Secreted proteins in conditioned medium of unpolarised, M1- and M2-polarised human THP-1 macrophages

Human THP-1 monocytic leukaemia cells were differentiated into macrophages with PMA. They were then left unpolarised (M0), polarised towards a pro-inflammatory M1 state with IFN-γ and LPS, or polarised towards an anti-inflammatory M2 state with IL-4 and IL-13. Serum-free conditioned medium was collected from each culture, filtered to remove cells and debris, and analysed by label-free proteomics. The study asked which macrophage-secreted factors might strengthen circadian rhythms and collagen deposition in lung fibroblasts.

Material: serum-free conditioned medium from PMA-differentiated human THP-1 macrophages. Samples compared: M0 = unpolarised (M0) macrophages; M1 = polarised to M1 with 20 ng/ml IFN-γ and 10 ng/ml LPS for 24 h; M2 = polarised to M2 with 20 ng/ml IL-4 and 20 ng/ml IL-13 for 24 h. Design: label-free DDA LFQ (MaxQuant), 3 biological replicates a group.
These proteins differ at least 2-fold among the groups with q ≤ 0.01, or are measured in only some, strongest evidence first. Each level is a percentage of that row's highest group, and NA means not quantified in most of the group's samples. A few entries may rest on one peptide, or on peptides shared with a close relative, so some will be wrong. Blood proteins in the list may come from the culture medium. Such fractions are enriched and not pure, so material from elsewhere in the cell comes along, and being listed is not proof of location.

ISG15 [P05161]: M0 = 7, M1 = 100, M2 = 4; WARS1 [P23381]: M0 = 4, M1 = 100, M2 = 5; SOD2 [P04179]: M0 = 6, M1 = 100, M2 = 4; RNASET2 [O00584]: M0 = 74, M1 = 14, M2 = 100; MMP1 [P03956]: M0 = 55, M1 = 14, M2 = 100; PARP1 [P09874]: M0 = 100, M1 = 23, M2 = 86; CHI3L1 [P36222]: M0 = 18, M1 = 100, M2 = 47; STAT1 [P42224]: M0 = 18, M1 = 100, M2 = NA; ICAM1 [P05362]: M0 = 18, M1 = 100, M2 = 16; PLEK [P08567]: M0 = 19, M1 = 100, M2 = 20; SERPINF1 [P36955]: M0 = 100, M1 = 19, M2 = 70; SERPINE2 [P07093]: M0 = 17, M1 = NA, M2 = 100; FABP4 [P15090]: M0 = 32, M1 = 16, M2 = 100; IFI30 [P13284]: M0 = 25, M1 = 100, M2 = 35.
CLEC11A [Q9Y240]: M0 = 67, M1 = 23, M2 = 100; H3C15 [Q71DI3]: M0 = 44, M1 = 100, M2 = 20; SQOR [Q9Y6N5]: M0 = 71, M1 = 100, M2 = 17; H1-0 [P07305]: M0 = 28, M1 = 100, M2 = 20; CTSC [P53634]: M0 = 48, M1 = 32, M2 = 100; CTSL [P07711]: M0 = 30, M1 = 100, M2 = 79; SPP1 [P10451]: M0 = 30, M1 = 100, M2 = 50; CAP1 [Q01518]: M0 = 96, M1 = 35, M2 = 100; NAMPT [P43490]: M0 = 27, M1 = 100, M2 = 30; PLAUR [Q03405]: M0 = 49, M1 = 100, M2 = 27; IFI16 [Q16666]: M0 = 49, M1 = 100, M2 = 29; CTSB [P07858]: M0 = 33, M1 = 100, M2 = 92; S100A4 [P26447]: M0 = 92, M1 = 33, M2 = 100; S100A11 [P31949]: M0 = 32, M1 = 100, M2 = 39.
QSOX1 [O00391]: M0 = 60, M1 = 33, M2 = 100; ARHGDIB [P52566]: M0 = 79, M1 = 33, M2 = 100; CTSS [P25774]: M0 = 35, M1 = 100, M2 = 57; PRDX6 [P30041]: M0 = 76, M1 = 38, M2 = 100; SEMA7A [O75326]: M0 = NA, M1 = 100, M2 = 31; TGFBI [Q15582]: M0 = 49, M1 = 38, M2 = 100; HLA-A [P04439]: M0 = 38, M1 = 100, M2 = 52; H1-5 [P16401]: M0 = 42, M1 = 100, M2 = 34; CTSD [P07339]: M0 = 41, M1 = 100, M2 = 68; VCL [P18206]: M0 = 70, M1 = 42, M2 = 100; H4C1 [P62805]: M0 = 64, M1 = 100, M2 = 34; GSN [P06396]: M0 = 88, M1 = 44, M2 = 100; SIRPA/SIRPB1 [P78324]: M0 = 37, M1 = 100, M2 = 48; ANXA11 [P50995]: M0 = 66, M1 = 100, M2 = 35.
LDHB [P07195]: M0 = 78, M1 = 46, M2 = 100; B2M [P61769]: M0 = 36, M1 = 100, M2 = 57; SLC16A3 [O15427]: M0 = 51, M1 = 100, M2 = 41; TOP1 [P11387]: M0 = 55, M1 = 100, M2 = 36; SPTAN1 [Q13813]: M0 = 100, M1 = 36, M2 = 79; SEPTIN11 [Q9NVA2]: M0 = 80, M1 = 45, M2 = 100; NIBAN2 [Q96TA1]: M0 = 43, M1 = 100, M2 = 66; HLA-C/HLA-H [P10321]: M0 = 44, M1 = 100, M2 = 52; SEPTIN7 [Q16181]: M0 = 64, M1 = 39, M2 = 100; SH3BGRL [O75368]: M0 = 100, M1 = 40, M2 = 89; H1-4 [P10412]: M0 = 55, M1 = 100, M2 = 41; ACSL4 [O60488]: M0 = 57, M1 = 100, M2 = 45; RPL32 [P62910]: M0 = 48, M1 = 100, M2 = NA; PDIA3 [P30101]: M0 = 52, M1 = 100, M2 = 50.
CPPED1 [Q9BRF8]: M0 = 90, M1 = 47, M2 = 100; NUCKS1 [Q9H1E3]: M0 = 100, M1 = 47, M2 = 92; HEXB [P07686]: M0 = 50, M1 = 64, M2 = 100; SRSF7 [Q16629]: M0 = 61, M1 = 100, M2 = 47; TBCA [O75347]: M0 = 72, M1 = 50, M2 = 100; HSPD1 [P10809]: M0 = 77, M1 = 100, M2 = 49.

Interferon- and LPS-induced proteins, including ISG15, tryptophanyl-tRNA synthetase (WARS1), STAT1, ICAM1, IFI30 and manganese superoxide dismutase (SOD2), are highest in the M1 medium; STAT1 was not detected in the M2 medium. The M2 medium is richest in FABP4, a known IL-4 target in macrophages, and also in MMP1, RNASET2, SERPINE2 and CLEC11A. Intracellular proteins such as PARP1 and histones also appear, so the medium contains material released from dying or damaged cells as well as true secretions.